## Proteome of Pseudomonas putida KT2440 wild type, ΔcrcB, ΔPP_3125 and ΔcrcBΔPP_3125 strains grown with and without sodium fluoride

CrcB is a fluoride-specific export channel and is the main defence of Pseudomonas putida against fluoride. PP_3125 is a Cro/cI-type transcriptional regulator. Its loss derepresses a small gene cluster that includes the benzoate transporter BenE-I and raises fluoride tolerance in cells that lack CrcB. Each strain was grown without NaF or at the NaF concentration that doubled its lag phase, and whole cells were harvested at the start of exponential growth.

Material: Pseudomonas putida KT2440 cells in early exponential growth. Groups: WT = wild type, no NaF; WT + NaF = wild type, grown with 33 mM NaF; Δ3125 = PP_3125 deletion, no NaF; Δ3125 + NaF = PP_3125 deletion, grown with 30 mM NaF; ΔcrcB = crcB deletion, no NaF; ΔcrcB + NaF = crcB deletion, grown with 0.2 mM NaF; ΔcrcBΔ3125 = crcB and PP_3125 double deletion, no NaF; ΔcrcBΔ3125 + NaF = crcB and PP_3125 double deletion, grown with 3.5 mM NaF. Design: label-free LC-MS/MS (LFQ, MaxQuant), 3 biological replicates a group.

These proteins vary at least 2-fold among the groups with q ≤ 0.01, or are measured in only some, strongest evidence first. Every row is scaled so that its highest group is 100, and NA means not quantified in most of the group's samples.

| gene | name | WT | WT + NaF | Δ3125 | Δ3125 + NaF | ΔcrcB | ΔcrcB + NaF | ΔcrcBΔ3125 | ΔcrcBΔ3125 + NaF |
| --- | --- | --- | --- | --- | --- | --- | --- | --- | --- |
| algF | Alginate biosynthesis protein AlgF | NA | 34 | NA | 5 | NA | 100 | NA | 1 |
| alg44 | Alginate biosynthesis protein Alg44 | 5 | 16 | 16 | <1 | 12 | 100 | 16 | 7 |
| ocd | Ornithine cyclodeaminase | NA | NA | 5 | 2 | NA | NA | 100 | 33 |
| PP_3544 | Transcriptional regulator, GntR family | 15 | 60 | 2 | 72 | 8 | 100 | 3 | 61 |
| htrG | Putative signal transduction protein | 5 | 36 | 6 | 30 | 5 | 100 | 6 | 24 |
| lhgO | L-2-hydroxyglutarate oxidase | 8 | 22 | 100 | 55 | 18 | 23 | 48 | 39 |
| algL | Alginate lyase | NA | 15 | 22 | 6 | NA | 100 | NA | 15 |
| PP_1691 | Glutamate synthase [NADPH] large chain | 51 | 24 | 44 | 11 | 100 | 44 | 22 | 54 |
| PP_4139 | Uncharacterized protein | 6 | 37 | 8 | 24 | 8 | 100 | 6 | 23 |
| algE | Alginate production protein AlgE | 8 | 39 | 13 | 20 | 16 | 100 | 10 | 22 |
| pvdO | Pyoverdine biosynthesis related protein | 28 | 16 | 74 | 32 | 13 | 7 | 100 | 96 |
| phhA | Phenylalanine-4-hydroxylase | 100 | 9 | 91 | 7 | 80 | 8 | 63 | 11 |
| sad-II | NAD+-dependent succinate semialdehyde dehydrogenase | 13 | 42 | 37 | 90 | 15 | 46 | 42 | 100 |
| pcaI | 3-oxoadipate CoA-transferase | 11 | 72 | 16 | 81 | 10 | 100 | 31 | 60 |
| PP_4548 | Putative Oxidoreductase | 15 | 73 | 20 | 77 | 23 | 95 | 17 | 100 |
| PP_3148 | Putative Glutamine synthetase | 19 | 58 | 16 | 65 | 23 | 100 | 29 | 69 |
| PP_3777 | Methyltranfer_dom domain-containing protein | 27 | 71 | 35 | 90 | 35 | 76 | 46 | 100 |
| PP_3639 | Alkylhydroperoxidase AhpD domain protein | 20 | 88 | 19 | 100 | 18 | 95 | 24 | 84 |
| proC | Pyrroline-5-carboxylate reductase | 35 | 72 | 39 | 88 | 40 | 92 | 55 | 100 |
| PP_2652 | Putative Hydratase/decarboxylase | 15 | 100 | 18 | 58 | 21 | 67 | 28 | 63 |
| PP_3097 | Type VI secretion system baseplate subunit TssF | 19 | 70 | 29 | 56 | 18 | 100 | 34 | 44 |
| PP_4547 | Putative Glutamine synthetase | 20 | 70 | NA | 70 | NA | 100 | NA | 72 |
| recN | DNA repair protein RecN | 23 | 71 | 25 | 52 | 60 | 86 | 46 | 100 |
| mltD | Membrane-bound lytic murein transglycosylase D | 66 | 24 | 36 | NA | 100 | 16 | 48 | NA |
| PP_4293 | Nucleoside-specific outer membrane channel protein Tsx | 97 | 24 | 100 | 22 | 93 | 22 | 85 | 24 |
| PP_3411 | DUF1272 domain-containing protein | 30 | 82 | 32 | 72 | 31 | 100 | NA | 72 |
| tdcG-I | L-serine dehydratase | 43 | 74 | 70 | 70 | 32 | 54 | 81 | 100 |
| PP_0173 | Putative transcriptional factor-related protein | 44 | 72 | 20 | 91 | 51 | 100 | 53 | 82 |
| endA | Endonuclease I | 73 | 29 | 100 | 23 | 73 | 31 | 72 | 30 |
| PP_2990 | Transcriptional regulator, MerR family | 24 | 66 | 30 | 89 | 35 | 100 | NA | 71 |
| betB | Betaine aldehyde dehydrogenase | 67 | 33 | 100 | 33 | 58 | 27 | 73 | 35 |
| flgE | Flagellar hook protein FlgE | 88 | 24 | 100 | 32 | 68 | 29 | 42 | 32 |
| puuD | Uricase/urate oxidase | 27 | 64 | 28 | 52 | 26 | 100 | 30 | 45 |
| PP_2995 | Putative DNA topology modulation kinase FlaR | 84 | 24 | 72 | 22 | 100 | 25 | 91 | 25 |
| PP_0333 | Zn_protease domain-containing protein | 26 | 62 | 25 | 55 | 27 | 100 | 29 | 45 |
| fliC | Flagellin | 84 | 45 | 100 | 36 | 67 | 34 | 58 | 42 |
| algK | Alginate biosynthesis protein AlgK | NA | 26 | NA | NA | NA | 100 | NA | NA |
| PP_3638 | Putative Acyl-CoA dehydrogenase | 37 | 88 | 29 | 100 | 35 | 98 | 39 | 88 |
| hom | Homoserine dehydrogenase | 32 | 90 | 30 | 100 | 34 | 94 | 36 | 87 |
| PP_2181 | Transcriptional regulator, Cro/CI family | 51 | 80 | 54 | 100 | 29 | 73 | 67 | 80 |
| PP_2528 | O-acetylhomoserine (Thiol)-lyase | 35 | 81 | 37 | 91 | 36 | 100 | 49 | 91 |
| PP_1737 | ABC transporter | 29 | 66 | 30 | 54 | 28 | 100 | 47 | 54 |
| PP_1842 | Glutamine amidotransferase, class I | 33 | 81 | 30 | 100 | 37 | 98 | 36 | 95 |
| yiaD | OmpA/MotB domain-containing protein | 36 | 62 | 48 | 63 | 39 | 100 | 44 | 63 |
| pydX | NADP-dependent dihydropyrimidine dehydrogenase subunit | 86 | 65 | 74 | 44 | 54 | 36 | 100 | 77 |
| PP_3484 | Response regulator receiver protein | 37 | 51 | 27 | 54 | 40 | 100 | 57 | 54 |
| algC | Phosphomannomutase/phosphoglucomutase | 35 | 57 | 45 | 51 | 35 | 100 | 45 | 46 |
| betA | Oxygen-dependent choline dehydrogenase | 74 | 44 | 100 | 39 | 68 | 34 | 76 | 40 |
| PP_4849 | Putative DnaK protein | 90 | 32 | 100 | 36 | 83 | 30 | 91 | 33 |
| ptxD | Putative phosphonate dehydrogenase | 100 | 77 | 79 | 61 | 47 | 42 | 78 | 63 |
| PP_2359 | Putative Type 1 pili subunit CsuA/B protein | 60 | 43 | 100 | 43 | 56 | 30 | 62 | 40 |
| PP_1207 | HIT domain-containing protein | 52 | 76 | 32 | 96 | 52 | 100 | 44 | 86 |
| clpV | Protein ClpV1 | 41 | 70 | 36 | 65 | 40 | 100 | 52 | 56 |
| ansA | Type 1 L-asparaginase | 100 | 44 | 90 | 48 | 77 | 36 | 67 | 30 |
| pydA | Dihydrothymine dehydrogenase | 83 | 71 | 86 | 40 | 55 | 39 | 100 | 71 |
| PP_3927 | Methyltransferase type 12 | 34 | 86 | 30 | 100 | 34 | 81 | 44 | 94 |
| PP_3106 | Phage_base_V domain-containing protein | 34 | 60 | 58 | 63 | 39 | 100 | 51 | 78 |
| yhdW | Putative amino-acid ABC transporter-binding protein YhdW | 66 | 56 | 100 | 56 | 77 | 65 | 56 | 43 |
| gcvP1 | Glycine dehydrogenase (decarboxylating) 1 | 36 | 87 | 44 | 48 | 36 | 100 | 48 | 55 |
| PP_3901 | DUF1654 domain-containing protein | 31 | 52 | 52 | 51 | 68 | 97 | 38 | 100 |
| PP_2420 | Outer membrane ferric siderophore receptor | 97 | 39 | 100 | 42 | 87 | 40 | 64 | 42 |
| flgH | Flagellar L-ring protein | 96 | 51 | 100 | 53 | 88 | 36 | 76 | 47 |
| PP_5620 | MAE-28990/MAE-18760-like HEPN domain-containing protein | 44 | 61 | 36 | 100 | 50 | 82 | 48 | 96 |
| xenA | XenA | 42 | 70 | 45 | 100 | 42 | 78 | 47 | 86 |
| fecA | Outer membrane ferric citrate porin | 100 | 76 | 93 | 44 | 91 | 35 | 69 | 58 |
| PP_4421 | Putative aminotransferase | 77 | 64 | 100 | 63 | 81 | 64 | 45 | 42 |
| ibpA | Small heat shock protein IbpA | 69 | 44 | 100 | 42 | 69 | 35 | 85 | 42 |
| PP_1357 | DUF481 domain-containing protein | 78 | 67 | 100 | 48 | 73 | 67 | 83 | 38 |
| fdhD | Sulfur carrier protein FdhD | 36 | 97 | 38 | 96 | 48 | 83 | 60 | 100 |
| PP_2185 | Formate dehydrogenase | 77 | 58 | 100 | 51 | 58 | 37 | 91 | 66 |
| tal | Transaldolase | 44 | 82 | 47 | 75 | 47 | 100 | 54 | 79 |
| fpr-I | Ferredoxin--NADP(+) reductase | 43 | 98 | 39 | 97 | 45 | 100 | 59 | 86 |
| pxpA1 | 5-oxoprolinase subunit A 1 | 43 | 84 | 40 | 93 | 50 | 100 | 50 | 86 |
| PP_4665 | Cupin_3 domain-containing protein | 47 | 90 | 58 | 93 | 41 | 67 | 58 | 100 |
| dadA2 | D-amino acid dehydrogenase 2 | 76 | 60 | 100 | 56 | 67 | 56 | 43 | 45 |
| acsA1 | Acetyl-coenzyme A synthetase 1 | 83 | 66 | 100 | 50 | 73 | 48 | 77 | 57 |
| PP_0546 | Sigma-54 dependent transcriptional regulator | 77 | 50 | 100 | 57 | 66 | 39 | 77 | 41 |
| flgI | Flagellar P-ring protein | 80 | 53 | 100 | 49 | 82 | 48 | 60 | 41 |
| PP_4920 | Putative Lipoprotein | 41 | 67 | 40 | 67 | 41 | 100 | 50 | 65 |
| serS | Serine--tRNA ligase | 97 | 95 | 97 | 100 | 46 | 49 | 46 | 43 |
| PP_4377 | Putative Flagellin FlaG | 100 | 56 | 99 | 47 | 96 | 51 | 64 | 48 |
| bkdAA | 2-oxoisovalerate dehydrogenase subunit alpha | 78 | 58 | 100 | 60 | 69 | 55 | 63 | 46 |
| ghrB | 2-ketoaldonate reductase / hydroxypyruvate/glyoxylate reductase | 41 | 88 | 44 | 100 | 37 | 91 | 41 | 80 |
| aroF-I | Phospho-2-dehydro-3-deoxyheptonate aldolase | 46 | 91 | 44 | 100 | 45 | 95 | 50 | 95 |
| PP_3636 | Putative Sulfonate ABC transporter, periplasmic sulfonate-binding protein | 42 | 100 | 42 | 94 | 46 | 98 | 48 | 94 |
| PP_4200 | PBPb domain-containing protein | 57 | 77 | 40 | 85 | 58 | 100 | 56 | 93 |
| speA | Biosynthetic arginine decarboxylase | 75 | 44 | 100 | 46 | 75 | 46 | 77 | 40 |
| fpvA | Outer membrane ferripyoverdine receptor FpvA, TonB-dependent | 64 | 50 | 100 | 48 | 56 | 40 | 68 | 47 |
| mucB | Sigma factor AlgU regulatory protein MucB | 42 | 70 | 53 | 56 | 44 | 100 | 48 | 63 |
| PP_4872 | UPF0313 protein PP_4872 | 80 | 40 | 100 | 40 | 81 | 39 | 86 | 41 |
| rlmN | Dual-specificity RNA methyltransferase RlmN | 71 | 42 | 100 | 45 | 68 | 39 | 74 | 41 |
| fabF | 3-oxoacyl-[acyl-carrier-protein] synthase 2 | 63 | 47 | 100 | 42 | 69 | 43 | 70 | 43 |
| PP_3553 | AMP-binding domain protein | 66 | 68 | 65 | 44 | 54 | 39 | 100 | 74 |
| ybiT | Putative ATP-binding component of a transport system | 76 | 38 | 100 | 43 | 74 | 40 | 77 | 38 |
| ampC | Beta-lactamase | 41 | 85 | 41 | 91 | 48 | 100 | 51 | 94 |
| PP_0765 | Adhesin | 64 | 59 | 100 | 54 | 57 | 47 | 61 | 48 |
| paaI | Hydroxyphenylacetyl-CoA thioesterase | 86 | 64 | 100 | 56 | 55 | 45 | 79 | 60 |
| amaA | L-pipecolate oxidase | 88 | 64 | 100 | 50 | 66 | 46 | 90 | 60 |
| truB | tRNA pseudouridine synthase B | 79 | 50 | 100 | 42 | 79 | 46 | 80 | 45 |
| tsaD | tRNA N6-adenosine threonylcarbamoyltransferase | 80 | 45 | 100 | 51 | 71 | 42 | 81 | 45 |
| PP_0806 | Putative Surface adhesion protein | 83 | 65 | 100 | 49 | 64 | 45 | 72 | 50 |
| yhiN | Putative oxidoreductase with FAD/NAD(P)-binding domain | 61 | 53 | 100 | 46 | 62 | 41 | 58 | 45 |
| recF | DNA replication and repair protein RecF | 90 | 57 | 100 | 52 | 79 | 43 | 74 | 50 |
| aphA | Acetylpolyamine aminohydrolase | 100 | 65 | 99 | 47 | 95 | 63 | 68 | 50 |
| prpE | Propionyl-CoA synthetase | 92 | 74 | 100 | 60 | 74 | 57 | 68 | 49 |
| PP_0203 | Putative dipeptidase | 49 | 93 | 71 | 100 | 50 | 85 | 68 | 99 |
| PP_3392 | Gamma carbonic anhydrase family protein | 55 | 50 | 100 | 53 | 62 | 48 | NA | NA |
| mmsA-I | Methylmalonate-semialdehyde dehydrogenase | 50 | 87 | 71 | 93 | 51 | 91 | 75 | 100 |
| PP_3662 | AMP nucleosidase | 56 | 87 | 48 | 97 | 58 | 100 | 62 | 95 |
| prc | Tail-specific protease prc | 51 | 97 | 55 | 100 | 47 | 93 | 62 | 98 |
| PP_1257 | Putative 1-pyrroline-4-hydroxy-2-carboxylate deaminase | NA | 79 | 100 | 41 | NA | 53 | 69 | 47 |
| PP_5643 | Uncharacterized protein | 74 | 42 | 100 | 50 | 71 | 42 | 78 | 51 |
| pyrH | Uridylate kinase | 92 | 53 | 93 | 56 | 88 | 46 | 100 | 45 |
| PP_0657 | Putative Amino acid ABC transporter, periplasmic amino acid-binding protein | 45 | 67 | 79 | 90 | 45 | 100 | 56 | 82 |
| gabD-II | Succinate-semialdehyde dehydrogenase (NADP+) | 74 | 63 | 100 | 69 | 81 | 72 | 45 | 46 |
| hslV | ATP-dependent protease subunit HslV | 76 | 55 | 100 | 48 | 71 | 46 | 84 | 46 |
| nikA | Nickel ABC transporter periplasmic binding protein | 47 | 84 | 55 | 98 | 47 | 71 | 82 | 100 |
| ahpC | Alkyl hydroperoxide reductase C | 71 | 51 | 100 | 64 | 45 | 45 | 70 | 66 |
| thrC | Threonine synthase | 45 | 100 | 55 | 100 | 44 | 85 | 50 | 89 |
| dnaK | Chaperone protein DnaK | 66 | 46 | 100 | 47 | 64 | 44 | 70 | 44 |
| typA | 50S ribosomal subunit assembly factor BipA | 78 | 44 | 100 | 46 | 76 | 44 | 83 | 46 |
| yghU | GSH-dependent disulfide bond oxidoreductase | 51 | 82 | 43 | 87 | 51 | 100 | 56 | 83 |
| PP_1979 | Putative Hydrolase | 69 | 47 | 100 | 46 | 75 | 43 | 74 | 45 |
| PP_3126 | Putative polysaccharide exported protein | 75 | 64 | 100 | 47 | 70 | 46 | 73 | 53 |
| PP_0748 | DUF6016 domain-containing protein | 100 | 53 | 74 | 46 | 95 | 46 | 83 | 45 |
| fabA | 3-hydroxydecanoyl-[acyl-carrier-protein] dehydratase | 73 | 55 | 100 | 48 | 72 | 49 | 78 | 48 |
| PP_3554 | Acyl-CoA dehydrogenase family protein | 69 | 68 | 100 | 57 | 59 | 44 | 83 | 68 |
| pyrG | CTP synthase | 79 | 49 | 100 | 48 | 76 | 46 | 87 | 45 |
| fusA | Elongation factor G 1 | 72 | 47 | 100 | 49 | 69 | 45 | 78 | 47 |
| tpx | Thiol peroxidase | 51 | 78 | 47 | 93 | 52 | 100 | 48 | 98 |
| PP_1389 | Oxaloacetate decarboxylase | 47 | 97 | 49 | 97 | 51 | 100 | 50 | 88 |
| obg | GTPase Obg | 68 | 52 | 100 | 48 | 70 | 46 | 74 | 48 |
| PP_0747 | Hypoxanthine-guanine phosphoribosyltransferase | 100 | 49 | 88 | 50 | 96 | 47 | 91 | 49 |
| lpxH | UDP-2,3-diacylglucosamine hydrolase | 100 | 48 | 78 | 48 | 100 | 49 | 77 | 50 |
| cysD | Sulfate adenylyltransferase subunit 2 | 48 | 90 | 46 | 96 | 49 | 100 | 53 | 87 |
| nuoG | NADH-quinone oxidoreductase subunit G | 69 | 48 | 100 | 51 | 67 | 46 | 72 | 46 |
| PP_3186 | Aminopyrimidine aminohydrolase | 63 | 68 | 52 | 100 | 50 | 73 | 46 | 81 |
| PP_1310 | Hydrolase_4 domain-containing protein | 50 | 96 | 49 | 87 | 56 | 100 | 50 | 90 |
| PP_3094 | Type VI secretion system lipoprotein TssJ | 49 | 89 | 54 | 81 | 46 | 100 | 56 | 70 |
| pcaD | 3-oxoadipate enol-lactonase 2 | 52 | 88 | 47 | 86 | 52 | 100 | 59 | 80 |
| cysNC | Sulfate adenylyltransferase subunit 1 | 49 | 85 | 68 | 100 | 53 | 92 | 63 | 76 |
| purD | Phosphoribosylamine--glycine ligase | 75 | 48 | 100 | 49 | 70 | 49 | 74 | 49 |
| trhO | tRNA uridine(34) hydroxylase | 81 | 55 | 100 | 56 | 75 | 50 | 90 | 47 |
| PP_2007 | p-47-related protein | 73 | 62 | 100 | 54 | 65 | 50 | 74 | 57 |
| ydcP | Putative peptidase | 75 | 50 | 100 | 47 | 75 | 50 | 74 | 50 |
| PP_4588 | Putative oxidoreductase (Nitroreductase family) | 60 | 91 | 48 | 98 | 57 | 94 | 62 | 100 |
| PP_1631 | AMP nucleosidase | 82 | 68 | 92 | 57 | 78 | 48 | 100 | 80 |
| sucA | Oxoglutarate dehydrogenase (succinyl-transferring) | 74 | 56 | 100 | 56 | 71 | 52 | 73 | 50 |
| atpA | ATP synthase subunit alpha | 77 | 52 | 100 | 54 | 70 | 49 | 80 | 54 |
| suhB | Inositol-1-monophosphatase | 75 | 51 | 100 | 53 | 77 | 51 | 81 | 49 |
| rpoC | DNA-directed RNA polymerase subunit beta' | 70 | 54 | 100 | 57 | 68 | 51 | 80 | 50 |
| metN1 | Methionine import ATP-binding protein MetN 1 | 75 | 50 | 100 | 54 | 73 | 51 | 85 | 54 |

Alginate biosynthesis proteins (AlgF, Alg44, AlgE, AlgL, AlgC) are highest in the crcB deletion grown with fluoride. Across all four strains, proteins such as PP_3639, PP_4548 and ProC are higher with fluoride, while phenylalanine hydroxylase PhhA, the Tsx channel, endonuclease I and BetB are higher without it. The NaF dose differs greatly between strains, from 0.2 mM for the crcB deletion to 33 mM for wild type, so strain comparisons in the presence of fluoride mix genotype with dose.